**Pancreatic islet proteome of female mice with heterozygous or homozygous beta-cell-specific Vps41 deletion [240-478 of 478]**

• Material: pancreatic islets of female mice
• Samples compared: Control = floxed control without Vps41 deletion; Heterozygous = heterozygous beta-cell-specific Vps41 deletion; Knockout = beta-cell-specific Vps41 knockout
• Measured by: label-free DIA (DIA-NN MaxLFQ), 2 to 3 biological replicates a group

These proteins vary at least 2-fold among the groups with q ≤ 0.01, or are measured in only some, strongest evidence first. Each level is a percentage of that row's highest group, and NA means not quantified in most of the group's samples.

• Tcirg1 V-type proton ATPase subunit a [Q9JHF5]: Control = 34, Heterozygous = 29, Knockout = 100
• Tpm2 Tropomyosin beta chain [P58774]: Control = 38, Heterozygous = 30, Knockout = 100
• Fuom Fucose mutarotase [Q8R2K1]: Control = 43, Heterozygous = 39, Knockout = 100
• Wdr45 WD repeat domain phosphoinositide-interacting protein 4 [Q91VM3]: Control = 39, Heterozygous = 38, Knockout = 100
• Kank2 KN motif and ankyrin repeat domain-containing protein 2 [Q8BX02]: Control = 38, Heterozygous = 33, Knockout = 100
• Myh11 Myosin-11 [O08638]: Control = 38, Heterozygous = 30, Knockout = 100
• Gatm Glycine amidinotransferase, mitochondrial [Q9D964]: Control = 36, Heterozygous = 32, Knockout = 100
• Npnt Nephronectin [Q91V88]: Control = 91, Heterozygous = 100, Knockout = 27
• Sppl2a Signal peptide peptidase-like 2A [Q9JJF9]: Control = 35, Heterozygous = 34, Knockout = 100
• Eng Endoglin [Q63961]: Control = 42, Heterozygous = 28, Knockout = 100
• Nkx6-1 Homeobox protein Nkx-6.1 [Q99MA9]: Control = 100, Heterozygous = 75, Knockout = 30
• Tpp1 Tripeptidyl-peptidase 1 [O89023]: Control = 46, Heterozygous = 42, Knockout = 100
• Flna Filamin-A [Q8BTM8]: Control = 44, Heterozygous = 32, Knockout = 100
• Tlcd1 TLC domain-containing protein 1 [Q99JT6]: Control = 31, Heterozygous = 29, Knockout = 100
• Btbd9 BTB/POZ domain-containing protein 9 [Q8C726]: Control = 28, Heterozygous = 34, Knockout = 100
• Gstt2 Glutathione S-transferase theta-2 [Q61133]: Control = 38, Heterozygous = 40, Knockout = 100
• Hddc2 5'-deoxynucleotidase HDDC2 [Q3SXD3]: Control = 52, Heterozygous = 35, Knockout = 100
• Sap30 Histone deacetylase complex subunit SAP30 [O88574]: Control = 100, Heterozygous = 94, Knockout = 33
• Grk5 G protein-coupled receptor kinase 5 [Q8VEB1]: Control = 95, Heterozygous = 100, Knockout = 32
• Pex6 Peroxisomal ATPase PEX6 [Q99LC9]: Control = 34, Heterozygous = 43, Knockout = 100
• Pax6 Paired box protein Pax-6 [P63015]: Control = 100, Heterozygous = 87, Knockout = 40
• Tubb6 Tubulin beta-6 chain [Q922F4]: Control = 36, Heterozygous = 38, Knockout = 100
• Ptprf Receptor-type tyrosine-protein phosphatase F [A2A8L5]: Control = 85, Heterozygous = 100, Knockout = 34
• Pex26 Peroxisome assembly protein 26 [Q8BGI5]: Control = 33, Heterozygous = 35, Knockout = 100
• Gm2a Ganglioside GM2 activator [Q60648]: Control = 42, Heterozygous = 42, Knockout = 100
• Smpdl3a Cyclic GMP-AMP phosphodiesterase SMPDL3A [P70158]: Control = 44, Heterozygous = 37, Knockout = 100
• Slfn5 Schlafen family member 5 [Q8CBA2]: Control = 42, Heterozygous = 32, Knockout = 100
• Hexb Beta-hexosaminidase subunit beta [P20060]: Control = 41, Heterozygous = 42, Knockout = 100
• Mcfd2 Multiple coagulation factor deficiency protein 2 homolog [Q8K5B2]: Control = 40, Heterozygous = 39, Knockout = 100
• Rab43 Ras-related protein Rab-43 [Q8CG50]: Control = 35, Heterozygous = 47, Knockout = 100
• Mettl7a1 Methyltransferase-like 7A1 [Q8C6B0]: Control = 46, Heterozygous = 43, Knockout = 100
• Cnp 2',3'-cyclic-nucleotide 3'-phosphodiesterase [P16330]: Control = 53, Heterozygous = 36, Knockout = 100
• Tns1 Tensin 1 [A0A087WQS0]: Control = 43, Heterozygous = 35, Knockout = 100
• Aldh16a1 Aldehyde dehydrogenase family 16 member A1 [Q571I9]: Control = 39, Heterozygous = 39, Knockout = 100
• Ddah2 Putative hydrolase DDAH2 [Q99LD8]: Control = 53, Heterozygous = 34, Knockout = 100
• Spg11 Spatacsin [Q3UHA3]: Control = 35, Heterozygous = 30, Knockout = 100
• Rprd1b Regulation of nuclear pre-mRNA domain-containing protein 1B [Q9CSU0]: Control = 96, Heterozygous = 100, Knockout = 44
• Dglucy D-glutamate cyclase, mitochondrial [Q8BH86]: Control = 37, Heterozygous = 43, Knockout = 100
• Vmac Vimentin-type intermediate filament-associated coiled-coil protein [Q8BP01]: Control = 95, Heterozygous = 100, Knockout = 44
• Spg21 Maspardin [Q9CQC8]: Control = 49, Heterozygous = 37, Knockout = 100
• Isoc1 Isochorismatase domain-containing protein 1 [Q91V64]: Control = 89, Heterozygous = 100, Knockout = 44
• Ctsc Dipeptidyl peptidase 1 [P97821]: Control = 49, Heterozygous = 33, Knockout = 100
• Sidt2 SID1 transmembrane family member 2 [Q8CIF6]: Control = 43, Heterozygous = 32, Knockout = 100
• Ints10 Integrator complex subunit 10 [Q8K2A7]: Control = 100, Heterozygous = 94, Knockout = 38
• Rras Ras-related protein R-Ras [P10833]: Control = 53, Heterozygous = 38, Knockout = 100
• Igfbp5 Insulin-like growth factor-binding protein 5 [Q07079]: Control = 79, Heterozygous = 100, Knockout = 31
• Ociad2 OCIA domain-containing protein 2 [Q9D8W7]: Control = 91, Heterozygous = 100, Knockout = 39
• Bnip3l BCL2/adenovirus E1B 19 kDa protein-interacting protein 3-like [Q9Z2F7]: Control = 36, Heterozygous = 36, Knockout = 100
• Tmem9 Proton-transporting V-type ATPase complex assembly regulator TMEM9 [Q9CR23]: Control = 41, Heterozygous = 35, Knockout = 100
• Ly6c1 Lymphocyte antigen 6C1 [P0CW02]: Control = 47, Heterozygous = 32, Knockout = 100
• Papss2 Bifunctional 3'-phosphoadenosine 5'-phosphosulfate synthase 2 [O88428]: Control = 100, Heterozygous = 92, Knockout = 42
• Dhrs1 Dehydrogenase/reductase SDR family member 1 [Q99L04]: Control = 44, Heterozygous = 42, Knockout = 100
• Saraf Store-operated calcium entry-associated regulatory factor [Q8R3Q0]: Control = 45, Heterozygous = 37, Knockout = 100
• Myl9 Myosin regulatory light polypeptide 9 [Q9CQ19]: Control = 39, Heterozygous = 36, Knockout = 100
• Gprc5c G-protein coupled receptor family C group 5 member C [Q8K3J9]: Control = 42, Heterozygous = 46, Knockout = 100
• Cyp51a1 Lanosterol 14-alpha demethylase [Q8K0C4]: Control = 34, Heterozygous = 33, Knockout = 100
• Cyp2d22 Cytochrome P450 CYP2D22 [Q9JKY7]: Control = 37, Heterozygous = 32, Knockout = 100
• Pip4p1 Type 1 phosphatidylinositol 4,5-bisphosphate 4-phosphatase [Q3TWL2]: Control = 40, Heterozygous = 43, Knockout = 100
• Tmem215 Transmembrane protein 215 [A7E1Z1]: Control = 100, Heterozygous = 96, Knockout = 31
• Adh1 Alcohol dehydrogenase 1 [P00329]: Control = 48, Heterozygous = 49, Knockout = 100
• Ppm1h Protein phosphatase 1H [Q3UYC0]: Control = 49, Heterozygous = 40, Knockout = 100
• Gpx2 Glutathione peroxidase 2 [Q9JHC0]: Control = 43, Heterozygous = 47, Knockout = 100
• Crocc Rootletin [Q8CJ40]: Control = 95, Heterozygous = 100, Knockout = 43
• Camk1 Calcium/calmodulin-dependent protein kinase type 1 [Q91YS8]: Control = 44, Heterozygous = 38, Knockout = 100
• Ckmt1 Creatine kinase U-type, mitochondrial [P30275]: Control = 53, Heterozygous = 42, Knockout = 100
• Jmjd7 Bifunctional peptidase and (3S)-lysyl hydroxylase Jmjd7 [P0C872]: Control = 34, Heterozygous = 52, Knockout = 100
• Nsdhl Sterol-4-alpha-carboxylate 3-dehydrogenase, decarboxylating [Q9R1J0]: Control = 37, Heterozygous = 48, Knockout = 100
• Msmo1 Methylsterol monooxygenase 1 [Q9CRA4]: Control = 40, Heterozygous = 35, Knockout = 100
• Dpf3 Zinc finger protein DPF3 [P58269]: Control = 85, Heterozygous = 100, Knockout = 36
• Sgsh Heparan N-sulfatase [Q9EQ08]: Control = 44, Heterozygous = 42, Knockout = 100
• Wrnip1 ATPase WRNIP1 [Q91XU0]: Control = 94, Heterozygous = 100, Knockout = 44
• Arhgap18 Rho GTPase-activating protein 18 [Q8K0Q5]: Control = 49, Heterozygous = 32, Knockout = 100
• Flcn Folliculin [Q8QZS3]: Control = 33, Heterozygous = 42, Knockout = 100
• Adarb1 Double-stranded RNA-specific editase 1 [Q91ZS8]: Control = 89, Heterozygous = 100, Knockout = 38
• Niban1 Protein Niban 1 [Q3UW53]: Control = 41, Heterozygous = 33, Knockout = 100
• Mt-Cyb Cytochrome b [P00158]: Control = 38, Heterozygous = 37, Knockout = 100
• Entpd3 Ectonucleoside triphosphate diphosphohydrolase 3 [Q8BFW6]: Control = 100, Heterozygous = 98, Knockout = 44
• Cacnb2 Voltage-dependent L-type calcium channel subunit beta-2 [Q8CC27]: Control = 85, Heterozygous = 100, Knockout = 37
• Man2a1 Alpha-mannosidase 2 [P27046]: Control = 41, Heterozygous = 44, Knockout = 100
• Ano10 Anoctamin-10 [Q8BH79]: Control = 46, Heterozygous = 44, Knockout = 100
• Scaf11 SR-related CTD-associated factor 11 [E9PZM7]: Control = 89, Heterozygous = 100, Knockout = 39
• Ada Adenosine deaminase [P03958]: Control = 63, Heterozygous = 40, Knockout = 100
• Rft1 Man(5)GlcNAc(2)-PP-dolichol translocation protein RFT1 [Q8C3B8]: Control = 68, Heterozygous = 38, Knockout = 100
• Slc37a4 Solute carrier family 37 (glucose-6-phosphate transporter), member 4 [A0A1L1SUI3]: Control = 96, Heterozygous = 100, Knockout = 42
• Abcd1 ATP-binding cassette sub-family D member 1 [P48410]: Control = 36, Heterozygous = 48, Knockout = 100
• Fdps Farnesyl pyrophosphate synthase [Q920E5]: Control = 43, Heterozygous = 48, Knockout = 100
• Epb41l2 Band 4.1-like protein 2 [O70318]: Control = 47, Heterozygous = 38, Knockout = 100
• Snap47 Synaptosomal-associated protein 47 [Q8R570]: Control = 40, Heterozygous = 47, Knockout = 100
• Slc12a9 Solute carrier family 12 member 9 [Q99MR3]: Control = 49, Heterozygous = 44, Knockout = 100
• Fabp5 Fatty acid-binding protein 5 [Q05816]: Control = 36, Heterozygous = 35, Knockout = 100
• Cntfr Ciliary neurotrophic factor receptor subunit alpha [O88507]: Control = 82, Heterozygous = 100, Knockout = 38
• Enpp4 Bis(5'-adenosyl)-triphosphatase enpp4 [Q8BTJ4]: Control = 48, Heterozygous = 49, Knockout = 100
• S100a13 Protein S100-A13 [P97352]: Control = 47, Heterozygous = 40, Knockout = 100
• Gusb Beta-glucuronidase [P12265]: Control = 43, Heterozygous = 52, Knockout = 100
• Itga1 Integrin alpha-1 [Q3V3R4]: Control = 52, Heterozygous = 41, Knockout = 100
• Gsn Gelsolin [P13020]: Control = 47, Heterozygous = 49, Knockout = 100
• Impdh1 Inosine-5'-monophosphate dehydrogenase 1 [P50096]: Control = 100, Heterozygous = 100, Knockout = 47
• Igf2r Cation-independent mannose-6-phosphate receptor [Q07113]: Control = 100, Heterozygous = 94, Knockout = 47
• Sh3bgrl2 SH3 domain-binding glutamic acid-rich-like protein 2 [Q8BG73]: Control = 36, Heterozygous = 35, Knockout = 100
• Mvp Major vault protein [Q9EQK5]: Control = 47, Heterozygous = 46, Knockout = 100
• Cadps Calcium-dependent secretion activator 1 [Q80TJ1]: Control = 94, Heterozygous = 100, Knockout = 46
• Ctsd Cathepsin D [P18242]: Control = 47, Heterozygous = 50, Knockout = 100
• Me1 NADP-dependent malic enzyme [P06801]: Control = 47, Heterozygous = 45, Knockout = 100
• Abhd6 Monoacylglycerol lipase ABHD6 [Q8R2Y0]: Control = 44, Heterozygous = 39, Knockout = 100
• Aldh2 Aldehyde dehydrogenase, mitochondrial [P47738]: Control = 48, Heterozygous = 45, Knockout = 100
• Naglu Alpha-N-acetylglucosaminidase [O88325]: Control = 46, Heterozygous = 48, Knockout = 100
• Hspa12a Heat shock 70 kDa protein 12A [Q8K0U4]: Control = 100, Heterozygous = 99, Knockout = 46
• Slc35d3 Solute carrier family 35 member D3 [Q8BGF8]: Control = 86, Heterozygous = 100, Knockout = 45
• Tep1 Telomerase protein component 1 [P97499]: Control = 40, Heterozygous = 47, Knockout = 100
• H1f10 H1 histone family, member X [Q80ZM5]: Control = 87, Heterozygous = 100, Knockout = 42
• Cars2 Probable cysteine--tRNA ligase, mitochondrial [Q8BYM8]: Control = 47, Heterozygous = 41, Knockout = 100
• Cav1 Caveolin-1 [P49817]: Control = 45, Heterozygous = 38, Knockout = 100
• Sts Steryl-sulfatase [P50427]: Control = 49, Heterozygous = 47, Knockout = 100
• Nln Neurolysin, mitochondrial [Q91YP2]: Control = 48, Heterozygous = 44, Knockout = 100
• Tmem260 Protein O-mannosyl-transferase TMEM260 [Q8BMD6]: Control = 85, Heterozygous = 100, Knockout = 42
• Rab3b Ras-related protein Rab-3B [Q9CZT8]: Control = 95, Heterozygous = 100, Knockout = 48
• Itm2b Integral membrane protein 2B [O89051]: Control = 46, Heterozygous = 48, Knockout = 100
• Siae Sialate O-acetylesterase [P70665]: Control = 45, Heterozygous = 42, Knockout = 100
• Prnp Major prion protein [P04925]: Control = 87, Heterozygous = 100, Knockout = 36
• Larp1b La ribonucleoprotein domain family, member 1B [F6U5V1]: Control = 100, Heterozygous = 76, Knockout = 36
• Smcr8 Guanine nucleotide exchange protein SMCR8 [Q3UMB5]: Control = 37, Heterozygous = 56, Knockout = 100
• Bag3 BAG family molecular chaperone regulator 3 [Q9JLV1]: Control = 40, Heterozygous = 44, Knockout = 100
• Pls3 Plastin-3 [Q99K51]: Control = 51, Heterozygous = 46, Knockout = 100
• Vtn Vitronectin [P29788]: Control = 54, Heterozygous = 40, Knockout = 100
• Mif Macrophage migration inhibitory factor [P34884]: Control = 50, Heterozygous = 49, Knockout = 100
• Cd38 ADP-ribosyl cyclase/cyclic ADP-ribose hydrolase 1 [P56528]: Control = 58, Heterozygous = 40, Knockout = 100
• Q8C3W1 Uncharacterized protein C1orf198 homolog: Control = 89, Heterozygous = 100, Knockout = 38
• Retreg3 Reticulophagy regulator 3 [Q9CQV4]: Control = 49, Heterozygous = 43, Knockout = 100
• Cd34 Hematopoietic progenitor cell antigen CD34 [Q64314]: Control = 49, Heterozygous = 41, Knockout = 100
• Hsd17b11 Estradiol 17-beta-dehydrogenase 11 [Q9EQ06]: Control = 48, Heterozygous = 45, Knockout = 100
• Msn Moesin [P26041]: Control = 49, Heterozygous = 39, Knockout = 100
• Hspb1 Heat shock protein beta-1 [P14602]: Control = 59, Heterozygous = 42, Knockout = 100
• Pld3 5'-3' exonuclease PLD3 [O35405]: Control = 47, Heterozygous = 47, Knockout = 100
• Rcn3 Reticulocalbin-3 [Q8BH97]: Control = 49, Heterozygous = 48, Knockout = 100
• Ldah Lipid droplet-associated hydrolase [Q8BVA5]: Control = 41, Heterozygous = 41, Knockout = 100
• Zdhhc2 Palmitoyltransferase ZDHHC2 [P59267]: Control = 53, Heterozygous = 38, Knockout = 100
• Smug1 Single-strand selective monofunctional uracil DNA glycosylase [Q6P5C5]: Control = 100, Heterozygous = 91, Knockout = 41
• Rabgap1 Rab GTPase-activating protein 1 [A2AWA9]: Control = 46, Heterozygous = 49, Knockout = 100
• Pcsk1 Neuroendocrine convertase 1 [P63239]: Control = 83, Heterozygous = 100, Knockout = 42
• Strbp Spermatid perinuclear RNA-binding protein [Q91WM1]: Control = 100, Heterozygous = 86, Knockout = 43
• Rspo4 R-spondin-4 [Q8BJ73]: Control = 46, Heterozygous = 42, Knockout = 100
• Cox16 Cytochrome c oxidase assembly protein COX16 homolog, mitochondrial [Q9CR63]: Control = 96, Heterozygous = 100, Knockout = 41
• Hsd17b12 Very-long-chain 3-oxoacyl-CoA reductase [O70503]: Control = 46, Heterozygous = 48, Knockout = 100
• Cd63 CD63 antigen [P41731]: Control = 41, Heterozygous = 48, Knockout = 100
• Cmbl Carboxymethylenebutenolidase homolog [Q8R1G2]: Control = 89, Heterozygous = 100, Knockout = 46
• Lpgat1 Acyl-CoA:lysophosphatidylglycerol acyltransferase 1 [Q91YX5]: Control = 53, Heterozygous = 47, Knockout = 100
• Xrcc5 X-ray repair cross-complementing protein 5 [P27641]: Control = 92, Heterozygous = 100, Knockout = 50
• Bcap29 B-cell receptor-associated protein 29 [Q61334]: Control = 44, Heterozygous = 42, Knockout = 100
• Vrk1 Serine/threonine-protein kinase VRK1 [Q80X41]: Control = 97, Heterozygous = 100, Knockout = 44
• Papss1 Bifunctional 3'-phosphoadenosine 5'-phosphosulfate synthase 1 [Q60967]: Control = 100, Heterozygous = 89, Knockout = 45
• Golga3 Golgin subfamily A member 3 [P55937]: Control = 93, Heterozygous = 100, Knockout = 49
• Cryz Quinone oxidoreductase [P47199]: Control = 50, Heterozygous = 54, Knockout = 100
• Nedd4 E3 ubiquitin-protein ligase NEDD4 [P46935]: Control = 53, Heterozygous = 47, Knockout = 100
• Map3k5 Mitogen-activated protein kinase kinase kinase 5 [O35099]: Control = 39, Heterozygous = 51, Knockout = 100
• Cavin1 Caveolae-associated protein 1 [O54724]: Control = 59, Heterozygous = 40, Knockout = 100
• Map2 Microtubule-associated protein 2 [P20357]: Control = 89, Heterozygous = 100, Knockout = 48
• Mbd2 Methyl-CpG-binding domain protein 2 [Q9Z2E1]: Control = 100, Heterozygous = 90, Knockout = 45
• Tanc1 Protein TANC1 [Q0VGY8]: Control = 43, Heterozygous = 41, Knockout = 100
• Plbd2 Putative phospholipase B-like 2 [Q3TCN2]: Control = 49, Heterozygous = 52, Knockout = 100
• Dhodh Dihydroorotate dehydrogenase (quinone), mitochondrial [O35435]: Control = 84, Heterozygous = 100, Knockout = 42
• Trub1 Pseudouridylate synthase TRUB1 [Q8C0D0]: Control = 100, Heterozygous = 90, Knockout = 39
• Bag4 BAG family molecular chaperone regulator 4 [Q8CI61]: Control = 100, Heterozygous = 91, Knockout = 43
• Ehd2 EH domain-containing protein 2 [Q8BH64]: Control = 46, Heterozygous = 44, Knockout = 100
• Slc41a3 Solute carrier family 41 member 3 [Q921R8]: Control = 39, Heterozygous = 43, Knockout = 100
• Slc2a13 Proton myo-inositol cotransporter [Q3UHK1]: Control = 99, Heterozygous = 100, Knockout = 45
• Lss Lanosterol synthase [Q8BLN5]: Control = 46, Heterozygous = 44, Knockout = 100
• Gpd2 Glycerol-3-phosphate dehydrogenase, mitochondrial [Q64521]: Control = 88, Heterozygous = 100, Knockout = 48
• Phip PH-interacting protein [Q8VDD9]: Control = 85, Heterozygous = 100, Knockout = 45
• Asph Aspartyl/asparaginyl beta-hydroxylase [Q8BSY0]: Control = 53, Heterozygous = 47, Knockout = 100
• Lamtor3 Ragulator complex protein LAMTOR3 [O88653]: Control = 45, Heterozygous = 43, Knockout = 100
• Slc17a5 Sialin [Q8BN82]: Control = 50, Heterozygous = 41, Knockout = 100
• Ehhadh Peroxisomal bifunctional enzyme [Q9DBM2]: Control = 42, Heterozygous = 43, Knockout = 100
• Tbc1d7 TBC1 domain family member 7 [Q9D0K0]: Control = 59, Heterozygous = 45, Knockout = 100
• Syngr3 Synaptogyrin-3 [Q8R191]: Control = 43, Heterozygous = 51, Knockout = 100
• Coa7 Cytochrome c oxidase assembly factor 7 [Q921H9]: Control = 100, Heterozygous = 84, Knockout = 49
• Rab34 Ras-related protein Rab-34 [Q64008]: Control = 53, Heterozygous = 47, Knockout = 100
• Hexim1 Protein HEXIM1 [Q8R409]: Control = 100, Heterozygous = 100, Knockout = 46
• Manba Beta-mannosidase [Q8K2I4]: Control = 48, Heterozygous = 46, Knockout = 100
• Rraga Ras-related GTP-binding protein A [Q80X95]: Control = 41, Heterozygous = 44, Knockout = 100
• Fah Fumarylacetoacetase [P35505]: Control = 53, Heterozygous = 49, Knockout = 100
• Itm2c Integral membrane protein 2C [Q91VK4]: Control = 49, Heterozygous = 45, Knockout = 100
• Cd82 CD82 antigen [P40237]: Control = 43, Heterozygous = 45, Knockout = 100
• Mgll Monoglyceride lipase [O35678]: Control = 46, Heterozygous = 43, Knockout = 100
• Smyd5 Protein-lysine N-trimethyltransferase SMYD5 [Q3TYX3]: Control = 45, Heterozygous = 43, Knockout = 100
• Tssc4 U5 small nuclear ribonucleoprotein TSSC4 [Q9JHE7]: Control = 100, Heterozygous = 98, Knockout = 49
• Npc1 NPC intracellular cholesterol transporter 1 [O35604]: Control = 49, Heterozygous = 46, Knockout = 100
• Tmem205 Transmembrane protein 205 [Q91XE8]: Control = 45, Heterozygous = 50, Knockout = 100
• Actg2 Actin, gamma-enteric smooth muscle [P63268]: Control = 51, Heterozygous = 41, Knockout = 100
• Smarcb1 SWI/SNF-related matrix-associated actin-dependent regulator of chromatin subfamily B member 1 [Q9Z0H3]: Control = 100, Heterozygous = 93, Knockout = 48
• Ankib1 Ankyrin repeat and IBR domain-containing protein 1 [Q6ZPS6]: Control = 82, Heterozygous = 100, Knockout = 44
• Man2b2 Epididymis-specific alpha-mannosidase [O54782]: Control = 49, Heterozygous = 52, Knockout = 100
• Bbs7 BBSome complex member BBS7 [Q8K2G4]: Control = 49, Heterozygous = 54, Knockout = 100
• Ppp2r5b Serine/threonine-protein phosphatase 2A 56 kDa regulatory subunit beta isoform [Q6PD28]: Control = 43, Heterozygous = 56, Knockout = 100
• Atp6ap1 V-type proton ATPase subunit S1 [Q9R1Q9]: Control = 47, Heterozygous = 52, Knockout = 100
• Vps26a Vacuolar protein sorting-associated protein 26A [P40336]: Control = 52, Heterozygous = 47, Knockout = 100
• Phyhip Phytanoyl-CoA hydroxylase-interacting protein [Q8K0S0]: Control = 42, Heterozygous = 52, Knockout = 100
• Tnr Tenascin-R [Q8BYI9]: Control = 75, Heterozygous = 100, Knockout = 43
• Ptrh1 Probable peptidyl-tRNA hydrolase [Q8BW00]: Control = 44, Heterozygous = 63, Knockout = 100
• Terf2ip Telomeric repeat-binding factor 2-interacting protein 1 [Q91VL8]: Control = 97, Heterozygous = 100, Knockout = 42
• Tapbp Tapasin [Q9R233]: Control = 56, Heterozygous = 46, Knockout = 100
• Ggh Gamma-glutamyl hydrolase [Q9Z0L8]: Control = 47, Heterozygous = 45, Knockout = 100
• Oma1 Metalloendopeptidase OMA1, mitochondrial [Q9D8H7]: Control = 46, Heterozygous = 43, Knockout = 100
• Parp4 Protein mono-ADP-ribosyltransferase PARP4 [E9PYK3]: Control = 49, Heterozygous = 58, Knockout = 100
• Rasip1 Ras-interacting protein 1 [Q3U0S6]: Control = 50, Heterozygous = 45, Knockout = 100
• Mvk Mevalonate kinase [Q9R008]: Control = 61, Heterozygous = 45, Knockout = 100
• Atm Serine-protein kinase ATM [Q62388]: Control = 99, Heterozygous = 100, Knockout = 47
• Rhot2 Mitochondrial Rho GTPase 2 [Q8JZN7]: Control = 47, Heterozygous = 48, Knockout = 100
• Mgst3 Glutathione S-transferase 3, mitochondrial [Q9CPU4]: Control = 45, Heterozygous = 59, Knockout = 100
• Map7 Ensconsin [O88735]: Control = 91, Heterozygous = 100, Knockout = 48
• Gdpd1 Lysophospholipase D GDPD1 [Q9CRY7]: Control = 50, Heterozygous = 57, Knockout = 100
• Pctp Phosphatidylcholine transfer protein [P53808]: Control = 59, Heterozygous = 50, Knockout = 100
• Oat Ornithine aminotransferase, mitochondrial [P29758]: Control = 57, Heterozygous = 49, Knockout = 100
• Tap2 Antigen peptide transporter 2 [P36371]: Control = 61, Heterozygous = 48, Knockout = 100
• Tnfaip8 Tumor necrosis factor alpha-induced protein 8 [Q921Z5]: Control = 74, Heterozygous = 100, Knockout = 46
• Aup1 Lipid droplet-regulating VLDL assembly factor AUP1 [P70295]: Control = 49, Heterozygous = 51, Knockout = 100
• Chchd2 Coiled-coil-helix-coiled-coil-helix domain-containing protein 2 [Q9D1L0]: Control = 93, Heterozygous = 100, Knockout = 45
• Rbm42 RNA-binding protein 42 [Q91V81]: Control = 94, Heterozygous = 100, Knockout = 46
• Papola Poly(A) polymerase alpha [Q61183]: Control = 78, Heterozygous = 100, Knockout = 48
• Esam Endothelial cell-selective adhesion molecule [Q925F2]: Control = 46, Heterozygous = 50, Knockout = 100
• Mtss1 Protein MTSS 1 [Q8R1S4]: Control = 100, Heterozygous = 92, Knockout = 47
• Camk2d Calcium/calmodulin-dependent protein kinase type II subunit delta [Q6PHZ2]: Control = 52, Heterozygous = 47, Knockout = 100
• Ccz1 Vacuolar fusion protein CCZ1 homolog [Q8C1Y8]: Control = 49, Heterozygous = 58, Knockout = 100
• Acaa2 3-ketoacyl-CoA thiolase, mitochondrial [Q8BWT1]: Control = 55, Heterozygous = 49, Knockout = 100
• Creg1 Protein CREG1 [O88668]: Control = 52, Heterozygous = 49, Knockout = 100
• Tmlhe Trimethyllysine dioxygenase, mitochondrial [Q91ZE0]: Control = 54, Heterozygous = 46, Knockout = 100
• Llgl2 LLGL scribble cell polarity complex component 2 [Q3TJ91]: Control = 85, Heterozygous = 100, Knockout = 48
• Zgpat Zinc finger CCCH-type with G patch domain-containing protein [Q8VDM1]: Control = 97, Heterozygous = 100, Knockout = 47
• Thoc5 THO complex subunit 5 homolog [Q8BKT7]: Control = 87, Heterozygous = 100, Knockout = 48
• Camk1d/Camk1 Calcium/calmodulin-dependent protein kinase type 1D [Q8BW96]: Control = 60, Heterozygous = 48, Knockout = 100
• Fam177a1 Protein FAM177A1 [Q8BR63]: Control = 51, Heterozygous = 50, Knockout = 100
• Ror2 Tyrosine-protein kinase transmembrane receptor ROR2 [Q9Z138]: Control = 100, Heterozygous = 77, Knockout = 49
• Clybl Citramalyl-CoA lyase, mitochondrial [Q8R4N0]: Control = 54, Heterozygous = 50, Knockout = 100
• Prrc2a Protein PRRC2A [Q7TSC1]: Control = 100, Heterozygous = 99, Knockout = 50
• Anp32e Acidic leucine-rich nuclear phosphoprotein 32 family member E [P97822]: Control = 89, Heterozygous = 100, Knockout = 50
• Rap2b Ras-related protein Rap-2b [P61226]: Control = 64, Heterozygous = 48, Knockout = 100
• Me2 NAD-dependent malic enzyme, mitochondrial [Q99KE1]: Control = 51, Heterozygous = 49, Knockout = 100
• Xpo4 Exportin-4 [Q9ESJ0]: Control = 85, Heterozygous = 100, Knockout = 49
• Map7d2 MAP7 domain-containing protein 2 [A2AG50]: Control = 78, Heterozygous = 100, Knockout = 50
• Ppcs Phosphopantothenate--cysteine ligase [Q8VDG5]: Control = 58, Heterozygous = 50, Knockout = 100